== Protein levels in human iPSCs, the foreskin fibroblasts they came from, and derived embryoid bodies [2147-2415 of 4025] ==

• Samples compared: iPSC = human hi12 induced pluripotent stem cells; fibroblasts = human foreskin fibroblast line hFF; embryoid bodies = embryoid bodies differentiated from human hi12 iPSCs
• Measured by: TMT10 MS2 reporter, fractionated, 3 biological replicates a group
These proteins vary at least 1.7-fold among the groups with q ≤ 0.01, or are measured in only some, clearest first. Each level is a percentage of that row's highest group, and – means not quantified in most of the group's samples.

• Apoptosis regulatory protein Siva (SIVA1): iPSC = 74, fibroblasts = 38, embryoid bodies = 100
• PI-PLC X domain-containing protein 1 (PLCXD1): iPSC = 100, fibroblasts = 30, embryoid bodies = 51
• LIM domain-containing protein ajuba (AJUBA): iPSC = 42, fibroblasts = 57, embryoid bodies = 100
• Actin-related protein 2 (ACTR2): iPSC = 44, fibroblasts = 100, embryoid bodies = 45
• Heterogeneous nuclear ribonucleoprotein H3 (HNRNPH3): iPSC = 69, fibroblasts = 45, embryoid bodies = 100
• Intraflagellar transport protein 20 homolog (IFT20): iPSC = 24, fibroblasts = 100, embryoid bodies = 37
• Copine-3 (CPNE3): iPSC = 53, fibroblasts = 100, embryoid bodies = 44
• Lysosomal cobalamin transport escort protein LMBD1 (LMBRD1): iPSC = 46, fibroblasts = 100, embryoid bodies = 33
• Chromatin modification-related protein MEAF6 (MEAF6): iPSC = 86, fibroblasts = 39, embryoid bodies = 100
• UPF0415 protein C7orf25 (C7orf25): iPSC = 41, fibroblasts = 100, embryoid bodies = 38
• Collagen alpha-1(II) chain (COL2A1): iPSC = 18, fibroblasts = 35, embryoid bodies = 100
• Ninein-like protein (NINL): iPSC = 100, fibroblasts = 36, embryoid bodies = 95
• Fibroblast growth factor 2 (FGF2): iPSC = 49, fibroblasts = 100, embryoid bodies = 39
• STE20-like serine/threonine-protein kinase (SLK): iPSC = 44, fibroblasts = 100, embryoid bodies = 42
• Metastasis-associated protein MTA3 (MTA3): iPSC = 100, fibroblasts = 34, embryoid bodies = 74
• HEAT repeat-containing protein 1 (HEATR1): iPSC = 100, fibroblasts = 47, embryoid bodies = 65
• Diacylglycerol kinase eta (DGKH): iPSC = 32, fibroblasts = 100, embryoid bodies = 55
• Low-density lipoprotein receptor-related protein 10 (LRP10): iPSC = 30, fibroblasts = 100, embryoid bodies = 31
• Mitochondrial adenyl nucleotide antiporter SLC25A24 (SLC25A24): iPSC = 44, fibroblasts = 100, embryoid bodies = 43
• U3 small nucleolar RNA-associated protein 18 homolog (UTP18): iPSC = 100, fibroblasts = 44, embryoid bodies = 78
• Septin-10 (SEPTIN10): iPSC = 100, fibroblasts = 36, embryoid bodies = 99
• Ras GTPase-activating protein 1 (RASA1): iPSC = 41, fibroblasts = 100, embryoid bodies = 59
• Sialate O-acetylesterase (SIAE): iPSC = 25, fibroblasts = 100, embryoid bodies = 25
• Microtubule-associated protein 1 light chain 3 beta (MAP1LC3B/MAP1LC3B2): iPSC = 44, fibroblasts = 100, embryoid bodies = 57
• Alpha-N-acetylglucosaminidase (NAGLU): iPSC = 36, fibroblasts = 100, embryoid bodies = 59
• Actin-related protein 2/3 complex subunit 2 (ARPC2): iPSC = 34, fibroblasts = 100, embryoid bodies = 35
• Pleckstrin homology domain-containing family G member 1 (PLEKHG1): iPSC = 23, fibroblasts = 59, embryoid bodies = 100
• Ribosomal RNA small subunit methyltransferase NEP1 (EMG1): iPSC = 100, fibroblasts = 46, embryoid bodies = 69
• DNA/RNA-binding protein KIN17 (KIN): iPSC = 94, fibroblasts = 46, embryoid bodies = 100
• ADP-ribosylation factor-like protein 1 (ARL1): iPSC = 43, fibroblasts = 100, embryoid bodies = 36
• Surfeit locus protein 4 (SURF4): iPSC = 47, fibroblasts = 100, embryoid bodies = 43
• Tubulin-specific chaperone cofactor E-like protein (TBCEL): iPSC = 20, fibroblasts = 100, embryoid bodies = 60
• Lysine-specific demethylase 5C (KDM5C): iPSC = 74, fibroblasts = 45, embryoid bodies = 100
• Zinc finger protein 638 (ZNF638): iPSC = 86, fibroblasts = 46, embryoid bodies = 100
• Serine beta-lactamase-like protein LACTB, mitochondrial (LACTB): iPSC = 41, fibroblasts = 100, embryoid bodies = 32
• E3 SUMO-protein ligase ZBED1 (ZBED1): iPSC = 82, fibroblasts = 44, embryoid bodies = 100
• Protein FAM193B (FAM193B): iPSC = 97, fibroblasts = 35, embryoid bodies = 100
• UBX domain-containing protein 7 (UBXN7): iPSC = 91, fibroblasts = 49, embryoid bodies = 100
• Ras-related protein Ral-A (RALA): iPSC = 60, fibroblasts = 100, embryoid bodies = 43
• PAS domain-containing serine/threonine-protein kinase (PASK): iPSC = 93, fibroblasts = 31, embryoid bodies = 100
• Homeobox protein Meis2 (MEIS2): iPSC = 23, fibroblasts = 100, embryoid bodies = 100
• Myosin regulatory light chain 12A (MYL12A/MYL12B): iPSC = 29, fibroblasts = 100, embryoid bodies = 39
• Telomeric repeat-binding factor 2 (TERF2): iPSC = 41, fibroblasts = 47, embryoid bodies = 100
• Ubiquitin-related modifier 1 (URM1): iPSC = 43, fibroblasts = 100, embryoid bodies = 23
• Rho GTPase-activating protein 23 (ARHGAP23): iPSC = 83, fibroblasts = 100, embryoid bodies = 37
• Fidgetin-like protein 1 (FIGNL1): iPSC = 100, fibroblasts = 38, embryoid bodies = 98
• Kelch-like protein 21 (KLHL21): iPSC = 32, fibroblasts = 100, embryoid bodies = 35
• Histone acetyltransferase KAT7 (KAT7): iPSC = 86, fibroblasts = 36, embryoid bodies = 100
• PMS1 protein homolog 1 (PMS1): iPSC = 100, fibroblasts = 47, embryoid bodies = 95
• Aladin (AAAS): iPSC = 100, fibroblasts = 44, embryoid bodies = 85
• Hexokinase-1 (HK1): iPSC = 100, fibroblasts = 84, embryoid bodies = 46
• Cysteine protease ATG4C (ATG4C): iPSC = 16, fibroblasts = 100, embryoid bodies = 15
• Zinc finger TRAF-type-containing protein 1 (ZFTRAF1): iPSC = 39, fibroblasts = 79, embryoid bodies = 100
• PEST proteolytic signal-containing nuclear protein (PCNP): iPSC = 90, fibroblasts = 44, embryoid bodies = 100
• Zinc finger protein 865 (ZNF865): iPSC = 46, fibroblasts = 100, embryoid bodies = 38
• FACT complex subunit SPT16 (SUPT16H): iPSC = 84, fibroblasts = 46, embryoid bodies = 100
• Protein phosphatase 1F (PPM1F): iPSC = 43, fibroblasts = 100, embryoid bodies = 54
• C2 calcium-dependent domain-containing protein 4C (C2CD4C): iPSC = 55, fibroblasts = 46, embryoid bodies = 100
• Rho GTPase-activating protein 17 (ARHGAP17): iPSC = 41, fibroblasts = 100, embryoid bodies = 50
• 5'-3' exoribonuclease 1 (XRN1): iPSC = 54, fibroblasts = 100, embryoid bodies = 46
• Serine/threonine-protein phosphatase 2B catalytic subunit gamma isoform (PPP3CC): iPSC = 37, fibroblasts = 100, embryoid bodies = 42
• Serine/threonine-protein kinase Nek9 (NEK9): iPSC = 47, fibroblasts = 100, embryoid bodies = 94
• Trifunctional enzyme subunit beta, mitochondrial (HADHB): iPSC = 40, fibroblasts = 100, embryoid bodies = 44
• ADAMTS-like protein 4 (ADAMTSL4): iPSC = 22, fibroblasts = 100, embryoid bodies = 34
• Adapter SH3BGRL (SH3BGRL): iPSC = 48, fibroblasts = 100, embryoid bodies = 59
• PH-interacting protein (PHIP): iPSC = 81, fibroblasts = 44, embryoid bodies = 100
• Aspartyl aminopeptidase (DNPEP): iPSC = 57, fibroblasts = 100, embryoid bodies = 43
• Transmembrane protein 106B (TMEM106B): iPSC = 36, fibroblasts = 100, embryoid bodies = 40
• PDZ and LIM domain protein 5 (PDLIM5): iPSC = 49, fibroblasts = 100, embryoid bodies = 64
• Adenosylhomocysteinase (AHCY): iPSC = 100, fibroblasts = 48, embryoid bodies = 76
• Poly(A) polymerase alpha (PAPOLA): iPSC = 95, fibroblasts = 48, embryoid bodies = 100
• Mitochondrial inner membrane protein Mpv17 (MPV17): iPSC = 38, fibroblasts = 100, embryoid bodies = 53
• AT-rich interactive domain-containing protein 2 (ARID2): iPSC = 73, fibroblasts = 44, embryoid bodies = 100
• Ethanolamine-phosphate cytidylyltransferase (PCYT2): iPSC = 59, fibroblasts = 100, embryoid bodies = 45
• 5'-AMP-activated protein kinase subunit beta-1 (PRKAB1): iPSC = 27, fibroblasts = 100, embryoid bodies = 40
• Hydroxyacylglutathione hydrolase, mitochondrial (HAGH): iPSC = 41, fibroblasts = 100, embryoid bodies = 62
• TSC22 domain family protein 4 (TSC22D4): iPSC = 37, fibroblasts = 100, embryoid bodies = 31
• Desmin (DES): iPSC = 35, fibroblasts = 100, embryoid bodies = 58
• KAT8 regulatory NSL complex subunit 2 (KANSL2): iPSC = 84, fibroblasts = 42, embryoid bodies = 100
• BAG family molecular chaperone regulator 3 (BAG3): iPSC = 38, fibroblasts = 100, embryoid bodies = 46
• Coiled-coil and C2 domain-containing protein 1B (CC2D1B): iPSC = 47, fibroblasts = 100, embryoid bodies = 51
• Ubiquitin-protein ligase E3B (UBE3B): iPSC = 32, fibroblasts = 100, embryoid bodies = 48
• Engulfment and cell motility protein 2 (ELMO2): iPSC = 40, fibroblasts = 100, embryoid bodies = 55
• Zinc finger protein 362 (ZNF362): iPSC = 41, fibroblasts = 41, embryoid bodies = 100
• Cartilage-associated protein (CRTAP): iPSC = 49, fibroblasts = 100, embryoid bodies = 53
• Probable ATP-dependent RNA helicase DDX10 (DDX10): iPSC = 100, fibroblasts = 46, embryoid bodies = 91
• Lipoma-preferred partner (LPP): iPSC = 43, fibroblasts = 100, embryoid bodies = 49
• NF-kappa-B inhibitor beta (NFKBIB): iPSC = 39, fibroblasts = 100, embryoid bodies = 44
• Dysbindin (DTNBP1): iPSC = 41, fibroblasts = 100, embryoid bodies = 62
• RNA-binding protein 41 (RBM41): iPSC = 100, fibroblasts = 29, embryoid bodies = 67
• G/T mismatch-specific thymine DNA glycosylase (TDG): iPSC = 61, fibroblasts = 17, embryoid bodies = 100
• Golgi membrane protein 1 (GOLM1): iPSC = 100, fibroblasts = 50, embryoid bodies = 68
• Bis(5'-nucleosyl)-tetraphosphatase [asymmetrical] (NUDT2): iPSC = 41, fibroblasts = 100, embryoid bodies = 43
• Protein FAM118B (FAM118B): iPSC = 100, fibroblasts = 45, embryoid bodies = 91
• Protein phosphatase 1 regulatory subunit 17 (PPP1R17): iPSC = 100, fibroblasts = 30, embryoid bodies = 48
• Dpy-19 like C-mannosyltransferase 1 (DPY19L1): iPSC = 47, fibroblasts = 96, embryoid bodies = 100
• Tetraspanin-31 (TSPAN31): iPSC = 30, fibroblasts = 100, embryoid bodies = 32
• FIP1L1: iPSC = 46, fibroblasts = 100, embryoid bodies = 52
• 1-phosphatidylinositol 4,5-bisphosphate phosphodiesterase delta-3 (PLCD3): iPSC = 20, fibroblasts = 100, embryoid bodies = 21
• Zinc transporter 7 (SLC30A7): iPSC = 38, fibroblasts = 100, embryoid bodies = 33
• Proteasome activator complex subunit 2 (PSME2): iPSC = 49, fibroblasts = 100, embryoid bodies = 50
• Zinc finger CCCH domain-containing protein 11A (ZC3H11A): iPSC = 82, fibroblasts = 44, embryoid bodies = 100
• DNA-directed RNA polymerase III subunit RPC6 (POLR3F): iPSC = 80, fibroblasts = 40, embryoid bodies = 100
• Protein TFG (TFG): iPSC = 50, fibroblasts = 100, embryoid bodies = 55
• RNA-binding motif, single-stranded-interacting protein 2 (RBMS2): iPSC = 38, fibroblasts = 100, embryoid bodies = 58
• AP-2 complex subunit sigma (AP2S1): iPSC = 43, fibroblasts = 100, embryoid bodies = 43
• Thioredoxin domain-containing protein 5 (TXNDC5): iPSC = 43, fibroblasts = 100, embryoid bodies = 44
• Proton-coupled zinc antiporter SLC30A5 (SLC30A5): iPSC = 27, fibroblasts = 100, embryoid bodies = 31
• Small COPII coat GTPase SAR1B (SAR1B): iPSC = 39, fibroblasts = 100, embryoid bodies = 35
• DDB1- and CUL4-associated factor 16 (DCAF16): iPSC = 74, fibroblasts = 33, embryoid bodies = 100
• Guanine nucleotide exchange factor MSS4 (RABIF): iPSC = 39, fibroblasts = 100, embryoid bodies = 38
• Histone-binding protein RBBP4 (RBBP4): iPSC = 67, fibroblasts = 38, embryoid bodies = 100
• Protein YIPF3 (YIPF3): iPSC = 50, fibroblasts = 100, embryoid bodies = 34
• RecQ-mediated genome instability protein 2 (RMI2): iPSC = 100, fibroblasts = 45, embryoid bodies = 87
• Nicastrin (NCSTN): iPSC = 47, fibroblasts = 100, embryoid bodies = 47
• Myeloid differentiation primary response protein MyD88 (MYD88): iPSC = 70, fibroblasts = 100, embryoid bodies = 44
• Prenylcysteine oxidase 1 (PCYOX1): iPSC = 42, fibroblasts = 100, embryoid bodies = 51
• Peptidyl-prolyl cis-trans isomerase B (PPIB): iPSC = 42, fibroblasts = 100, embryoid bodies = 36
• Mannose-1-phosphate guanylyltransferase regulatory subunit alpha (GMPPA): iPSC = 49, fibroblasts = 100, embryoid bodies = 50
• Serine/arginine-rich splicing factor 9 (SRSF9): iPSC = 76, fibroblasts = 45, embryoid bodies = 100
• Pre-mRNA-splicing regulator WTAP (WTAP): iPSC = 97, fibroblasts = 49, embryoid bodies = 100
• Transducin-like enhancer protein 1 (TLE1): iPSC = 82, fibroblasts = 41, embryoid bodies = 100
• E3 ubiquitin-protein ligase RNF14 (RNF14): iPSC = 45, fibroblasts = 100, embryoid bodies = 45
• Acid ceramidase (ASAH1): iPSC = 42, fibroblasts = 100, embryoid bodies = 45
• F-actin-capping protein subunit alpha-1 (CAPZA1): iPSC = 46, fibroblasts = 100, embryoid bodies = 50
• E3 ubiquitin-protein ligase BRE1A (RNF20): iPSC = 88, fibroblasts = 47, embryoid bodies = 100
• RUN and FYVE domain-containing protein 2 (RUFY2): iPSC = 44, fibroblasts = 100, embryoid bodies = 50
• Syntaxin-7 (STX7): iPSC = 47, fibroblasts = 100, embryoid bodies = 54
• Protein Hook homolog 2 (HOOK2): iPSC = 100, fibroblasts = 48, embryoid bodies = 52
• Ras-related protein Rap-2c (RAP2C): iPSC = 45, fibroblasts = 100, embryoid bodies = 45
• RNA-binding protein 26 (RBM26): iPSC = 84, fibroblasts = 47, embryoid bodies = 100
• Actin-related protein 3 (ACTR3): iPSC = 41, fibroblasts = 100, embryoid bodies = 48
• Ubiquitin carboxyl-terminal hydrolase 1 (USP1): iPSC = 81, fibroblasts = 35, embryoid bodies = 100
• Serine/arginine-rich splicing factor 5 (SRSF5): iPSC = 65, fibroblasts = 36, embryoid bodies = 100
• Unconventional myosin-Vc (MYO5C): iPSC = 100, fibroblasts = 27, embryoid bodies = 65
• BTB/POZ domain-containing protein KCTD18 (KCTD18): iPSC = 33, fibroblasts = 100, embryoid bodies = 44
• Ankyrin repeat and IBR domain-containing protein 1 (ANKIB1): iPSC = 46, fibroblasts = 100, embryoid bodies = 42
• Sorting nexin-18 (SNX18): iPSC = 37, fibroblasts = 100, embryoid bodies = 47
• Coatomer subunit beta' (COPB2): iPSC = 49, fibroblasts = 100, embryoid bodies = 60
• NTF2-related export protein 1 (NXT1/NXT2): iPSC = 74, fibroblasts = 39, embryoid bodies = 100
• Zinc finger protein 512 (ZNF512): iPSC = 53, fibroblasts = 48, embryoid bodies = 100
• Telomerase Cajal body protein 1 (WRAP53): iPSC = 66, fibroblasts = 31, embryoid bodies = 100
• tRNA (guanine(26)-N(2))-dimethyltransferase (TRMT1): iPSC = 100, fibroblasts = 49, embryoid bodies = 73
• Glutamate-rich protein 5 (ERICH5): iPSC = 56, fibroblasts = 29, embryoid bodies = 100
• Kinetochore-associated protein NSL1 homolog (NSL1): iPSC = 67, fibroblasts = 41, embryoid bodies = 100
• Putative hydroxypyruvate isomerase (HYI): iPSC = 36, fibroblasts = 100, embryoid bodies = 49
• Ras-related protein Rab-1B (RAB1B): iPSC = 48, fibroblasts = 100, embryoid bodies = 53
• Chromosome transmission fidelity protein 18 homolog (CHTF18): iPSC = 94, fibroblasts = 46, embryoid bodies = 100
• Transmembrane protein 231 (TMEM231): iPSC = 35, fibroblasts = 100, embryoid bodies = 71
• FERM, ARHGEF and pleckstrin domain-containing protein 1 (FARP1): iPSC = 42, fibroblasts = 100, embryoid bodies = 44
• Proline-rich protein 12 (PRR12): iPSC = 100, fibroblasts = 39, embryoid bodies = 79
• ATPase family AAA domain-containing protein 5 (ATAD5): iPSC = 100, fibroblasts = 30, embryoid bodies = 90
• Ribose-phosphate pyrophosphokinase 1 (PRPS1): iPSC = 55, fibroblasts = 100, embryoid bodies = 50
• Protein Aster-A (GRAMD1A): iPSC = 100, fibroblasts = 47, embryoid bodies = 55
• Forkhead box protein K2 (FOXK2): iPSC = 41, fibroblasts = 100, embryoid bodies = 69
• Thyroid receptor-interacting protein 11 (TRIP11): iPSC = 46, fibroblasts = 100, embryoid bodies = 48
• Antiviral innate immune response receptor RIG-I (RIGI): iPSC = 100, fibroblasts = 95, embryoid bodies = 41
• Lysosomal alpha-glucosidase (GAA): iPSC = 45, fibroblasts = 69, embryoid bodies = 100
• Protein bicaudal D homolog 2 (BICD2): iPSC = 53, fibroblasts = 100, embryoid bodies = 48
• Dihydrolipoyllysine-residue succinyltransferase component of 2-oxoglutarate dehydrogenase complex, mitochondrial (DLST): iPSC = 57, fibroblasts = 100, embryoid bodies = 48
• Tumor susceptibility gene 101 protein (TSG101): iPSC = 46, fibroblasts = 100, embryoid bodies = 52
• V-type proton ATPase subunit C 1 (ATP6V1C1): iPSC = 69, fibroblasts = 100, embryoid bodies = 45
• MOB-like protein phocein (MOB4): iPSC = 100, fibroblasts = 46, embryoid bodies = 80
• Acyl-coenzyme A thioesterase MBLAC2 (MBLAC2): iPSC = 52, fibroblasts = 100, embryoid bodies = 43
• Polyamine-modulated factor 1 (PMF1): iPSC = 88, fibroblasts = 40, embryoid bodies = 100
• RNA-binding protein FUS (FUS): iPSC = 80, fibroblasts = 45, embryoid bodies = 100
• M-phase phosphoprotein 6 (MPHOSPH6): iPSC = 87, fibroblasts = 43, embryoid bodies = 100
• Up-regulator of cell proliferation (URGCP): iPSC = 52, fibroblasts = 100, embryoid bodies = 40
• Microfibrillar-associated protein 1 (MFAP1): iPSC = 81, fibroblasts = 50, embryoid bodies = 100
• Claspin (CLSPN): iPSC = 100, fibroblasts = 37, embryoid bodies = 89
• Non-POU domain-containing octamer-binding protein (NONO): iPSC = 72, fibroblasts = 48, embryoid bodies = 100
• AP-2 complex subunit alpha-1 (AP2A1): iPSC = 50, fibroblasts = 100, embryoid bodies = 57
• Pseudouridylate synthase PUS7L (PUS7L): iPSC = 100, fibroblasts = 41, embryoid bodies = 75
• Tudor-interacting repair regulator protein (NUDT16L1): iPSC = 100, fibroblasts = 47, embryoid bodies = 91
• DNA replication licensing factor MCM6 (MCM6): iPSC = 100, fibroblasts = 38, embryoid bodies = 93
• Beclin-1 (BECN1): iPSC = 59, fibroblasts = 100, embryoid bodies = 41
• THO complex subunit 3 (THOC3): iPSC = 84, fibroblasts = 44, embryoid bodies = 100
• Coiled-coil and C2 domain-containing protein 1A (CC2D1A): iPSC = 72, fibroblasts = 100, embryoid bodies = 44
• Prolyl 3-hydroxylase 1 (P3H1): iPSC = 47, fibroblasts = 100, embryoid bodies = 55
• GDP-mannose 4,6 dehydratase (GMDS): iPSC = 100, fibroblasts = 44, embryoid bodies = 29
• Tuftelin-interacting protein 11 (TFIP11): iPSC = 72, fibroblasts = 48, embryoid bodies = 100
• Arginine/serine-rich coiled-coil protein 2 (RSRC2): iPSC = 75, fibroblasts = 44, embryoid bodies = 100
• Queuine tRNA-ribosyltransferase accessory subunit 2 (QTRT2): iPSC = 99, fibroblasts = 45, embryoid bodies = 100
• Nucleolin (NCL): iPSC = 100, fibroblasts = 47, embryoid bodies = 86
• Ras-related protein Rab-1A (RAB1A): iPSC = 51, fibroblasts = 100, embryoid bodies = 60
• Zinc finger protein 143 (ZNF143): iPSC = 100, fibroblasts = 47, embryoid bodies = 98
• Methionine-R-sulfoxide reductase B2, mitochondrial (MSRB2): iPSC = 39, fibroblasts = 100, embryoid bodies = 85
• Phospholipid transfer protein (PLTP): iPSC = 62, fibroblasts = 30, embryoid bodies = 100
• Protein PTHB1 (BBS9): iPSC = 20, fibroblasts = 71, embryoid bodies = 100
• Semaphorin-7A (SEMA7A): iPSC = 44, fibroblasts = 100, embryoid bodies = 55
• Immunoglobulin superfamily member 8 (IGSF8): iPSC = 100, fibroblasts = 56, embryoid bodies = 41
• Myotubularin-related protein 5 (SBF1): iPSC = 47, fibroblasts = 100, embryoid bodies = 59
• Methionine--tRNA ligase, mitochondrial (MARS2): iPSC = 100, fibroblasts = 43, embryoid bodies = 78
• Death domain-associated protein 6 (DAXX): iPSC = 100, fibroblasts = 39, embryoid bodies = 84
• Ras-related protein Rab-6B (RAB6B): iPSC = 78, fibroblasts = 38, embryoid bodies = 100
• Calcium/calmodulin-dependent protein kinase type II subunit gamma (CAMK2G): iPSC = 53, fibroblasts = 100, embryoid bodies = 42
• Ras-related protein Rab-5C (RAB5C): iPSC = 50, fibroblasts = 100, embryoid bodies = 42
• Tax1-binding protein 3 (TAX1BP3): iPSC = 46, fibroblasts = 100, embryoid bodies = 41
• Chloride intracellular channel protein 1 (CLIC1): iPSC = 49, fibroblasts = 100, embryoid bodies = 47
• Set1/Ash2 histone methyltransferase complex subunit ASH2 (ASH2L): iPSC = 72, fibroblasts = 44, embryoid bodies = 100
• Vacuolar protein sorting-associated protein 26A (VPS26A): iPSC = 37, fibroblasts = 100, embryoid bodies = 41
• BRCA2 and CDKN1A-interacting protein (BCCIP): iPSC = 100, fibroblasts = 46, embryoid bodies = 72
• Prostate tumor-overexpressed gene 1 protein (PTOV1): iPSC = 89, fibroblasts = 43, embryoid bodies = 100
• Erythroid differentiation-related factor 1 (EDRF1): iPSC = 100, fibroblasts = 40, embryoid bodies = 84
• Paraspeckle component 1 (PSPC1): iPSC = 81, fibroblasts = 47, embryoid bodies = 100
• Midkine (MDK): iPSC = 38, fibroblasts = 85, embryoid bodies = 100
• Pleckstrin homology domain-containing family M member 2 (PLEKHM2): iPSC = 46, fibroblasts = 100, embryoid bodies = 50
• Splicing factor, suppressor of white-apricot homolog (SFSWAP): iPSC = 83, fibroblasts = 42, embryoid bodies = 100
• Cytoplasmic aconitate hydratase (ACO1): iPSC = 56, fibroblasts = 100, embryoid bodies = 50
• Septin-2 (SEPTIN2): iPSC = 40, fibroblasts = 100, embryoid bodies = 54
• GTP-binding protein 4 (GTPBP4): iPSC = 100, fibroblasts = 46, embryoid bodies = 90
• Golgin subfamily A member 4 (GOLGA4): iPSC = 41, fibroblasts = 100, embryoid bodies = 42
• Nucleolar protein 6 (NOL6): iPSC = 100, fibroblasts = 47, embryoid bodies = 77
• Guanidinoacetate N-methyltransferase (GAMT): iPSC = 40, fibroblasts = 100, embryoid bodies = 85
• Biogenesis of lysosome-related organelles complex 1 subunit 5 (BLOC1S5): iPSC = 42, fibroblasts = 100, embryoid bodies = 64
• SWI/SNF-related matrix-associated actin-dependent regulator of chromatin subfamily D member 3 (SMARCD3): iPSC = 36, fibroblasts = 100, embryoid bodies = 28
• Caspase-3 (CASP3): iPSC = 100, fibroblasts = 43, embryoid bodies = 79
• Cyclin-L2 (CCNL2): iPSC = 100, fibroblasts = 42, embryoid bodies = 98
• FACT complex subunit SSRP1 (SSRP1): iPSC = 86, fibroblasts = 48, embryoid bodies = 100
• Ral GTPase-activating protein subunit beta (RALGAPB): iPSC = 82, fibroblasts = 44, embryoid bodies = 100
• Eukaryotic translation initiation factor 4E-binding protein 1 (EIF4EBP1): iPSC = 44, fibroblasts = 100, embryoid bodies = 26
• DnaJ homolog subfamily B member 12 (DNAJB12): iPSC = 64, fibroblasts = 100, embryoid bodies = 46
• Transcriptional regulator Kaiso (ZBTB33): iPSC = 48, fibroblasts = 33, embryoid bodies = 100
• Fatty acyl-CoA reductase 2 (FAR2): iPSC = 100, fibroblasts = 39, embryoid bodies = 38
• Lipoyl synthase, mitochondrial (LIAS): iPSC = 100, fibroblasts = 35, embryoid bodies = 74
• Protein phosphatase 1G (PPM1G): iPSC = 100, fibroblasts = 47, embryoid bodies = 93
• Cdc42 effector protein 4 (CDC42EP4): iPSC = 45, fibroblasts = 100, embryoid bodies = 93
• Pleckstrin homology-like domain family B member 1 (PHLDB1): iPSC = 50, fibroblasts = 100, embryoid bodies = 58
• Guanine nucleotide-binding protein-like 3 (GNL3): iPSC = 100, fibroblasts = 49, embryoid bodies = 79
• Bromodomain-containing protein 1 (BRD1): iPSC = 61, fibroblasts = 41, embryoid bodies = 100
• Ubiquitin-conjugating enzyme E2 E1 (UBE2E1): iPSC = 86, fibroblasts = 26, embryoid bodies = 100
• ADP-ribosylation factor-like protein 8A (ARL8A): iPSC = 34, fibroblasts = 100, embryoid bodies = 43
• DNA repair protein RAD51 homolog 1 (RAD51): iPSC = 71, fibroblasts = 37, embryoid bodies = 100
• DNA polymerase beta (POLB): iPSC = 84, fibroblasts = 44, embryoid bodies = 100
• Protein PML (PML): iPSC = 50, fibroblasts = 100, embryoid bodies = 58
• Transmembrane emp24 domain-containing protein 7 (TMED7): iPSC = 45, fibroblasts = 100, embryoid bodies = 42
• Peptidyl-prolyl cis-trans isomerase-like 1 (PPIL1): iPSC = 80, fibroblasts = 45, embryoid bodies = 100
• Glutathione hydrolase 1 proenzyme (GGT1/GGT3P/GGT2P): iPSC = 100, fibroblasts = 41, embryoid bodies = 36
• Polycomb protein SUZ12 (SUZ12): iPSC = 100, fibroblasts = 42, embryoid bodies = 85
• Treacle protein (TCOF1): iPSC = 92, fibroblasts = 49, embryoid bodies = 100
• Uracil-DNA glycosylase (UNG): iPSC = 100, fibroblasts = 42, embryoid bodies = 85
• Protein YIF1A (YIF1A): iPSC = 44, fibroblasts = 100, embryoid bodies = 40
• Protein ECT2 (ECT2): iPSC = 100, fibroblasts = 49, embryoid bodies = 73
• DnaJ homolog subfamily C member 2 (DNAJC2): iPSC = 100, fibroblasts = 48, embryoid bodies = 89
• Cysteine-rich protein 2-binding protein (KAT14): iPSC = 79, fibroblasts = 45, embryoid bodies = 100
• DNA topoisomerase 1 (TOP1): iPSC = 83, fibroblasts = 49, embryoid bodies = 100
• DNA-directed RNA polymerase III subunit RPC4 (POLR3D): iPSC = 100, fibroblasts = 38, embryoid bodies = 70
• WD repeat-containing protein 62 (WDR62): iPSC = 100, fibroblasts = 38, embryoid bodies = 64
• Replication factor C subunit 3 (RFC3): iPSC = 83, fibroblasts = 42, embryoid bodies = 100
• Cytochrome c oxidase assembly protein COX20, mitochondrial (COX20): iPSC = 84, fibroblasts = 100, embryoid bodies = 43
• E3 ubiquitin-protein ligase UHRF1 (UHRF1): iPSC = 51, fibroblasts = 48, embryoid bodies = 100
• BEN domain-containing protein 5 (BEND5): iPSC = 33, fibroblasts = 100, embryoid bodies = 51
• Heat shock protein HSP 90-beta (HSP90AB1): iPSC = 100, fibroblasts = 47, embryoid bodies = 80
• RNA-binding protein 4 (RBM4): iPSC = 100, fibroblasts = 52, embryoid bodies = 99
• Multivesicular body subunit 12A (MVB12A): iPSC = 32, fibroblasts = 100, embryoid bodies = 41
• TATA-box-binding protein (TBP/TBPL2): iPSC = 88, fibroblasts = 43, embryoid bodies = 100
• Lanosterol 14-alpha demethylase (CYP51A1): iPSC = 100, fibroblasts = 45, embryoid bodies = 49
• Heterogeneous nuclear ribonucleoprotein H (HNRNPH1): iPSC = 76, fibroblasts = 49, embryoid bodies = 100
• Protein phosphatase 3 catalytic subunit alpha (PPP3CA): iPSC = 54, fibroblasts = 100, embryoid bodies = 49
• E3 ubiquitin-protein ligase PPP1R11 (PPP1R11): iPSC = 34, fibroblasts = 100, embryoid bodies = 28
• MAX gene-associated protein (MGA): iPSC = 100, fibroblasts = 50, embryoid bodies = 94
• PH domain leucine-rich repeat-containing protein phosphatase 1 (PHLPP1): iPSC = 100, fibroblasts = 43, embryoid bodies = 71
• Probable ATP-dependent RNA helicase DHX34 (DHX34): iPSC = 98, fibroblasts = 43, embryoid bodies = 100
• C-Jun-amino-terminal kinase-interacting protein 4 (SPAG9): iPSC = 44, fibroblasts = 100, embryoid bodies = 44
• Autophagy-related protein 2 homolog B (ATG2B): iPSC = 66, fibroblasts = 100, embryoid bodies = 44
• Multifunctional methyltransferase subunit TRM112-like protein (TRMT112): iPSC = 86, fibroblasts = 40, embryoid bodies = 100
• CXXC-type zinc finger protein 1 (CXXC1): iPSC = 82, fibroblasts = 46, embryoid bodies = 100
• Actin-related protein 2/3 complex subunit 3 (ARPC3): iPSC = 36, fibroblasts = 100, embryoid bodies = 36
• FH1/FH2 domain-containing protein 1 (FHOD1): iPSC = 85, fibroblasts = 100, embryoid bodies = 40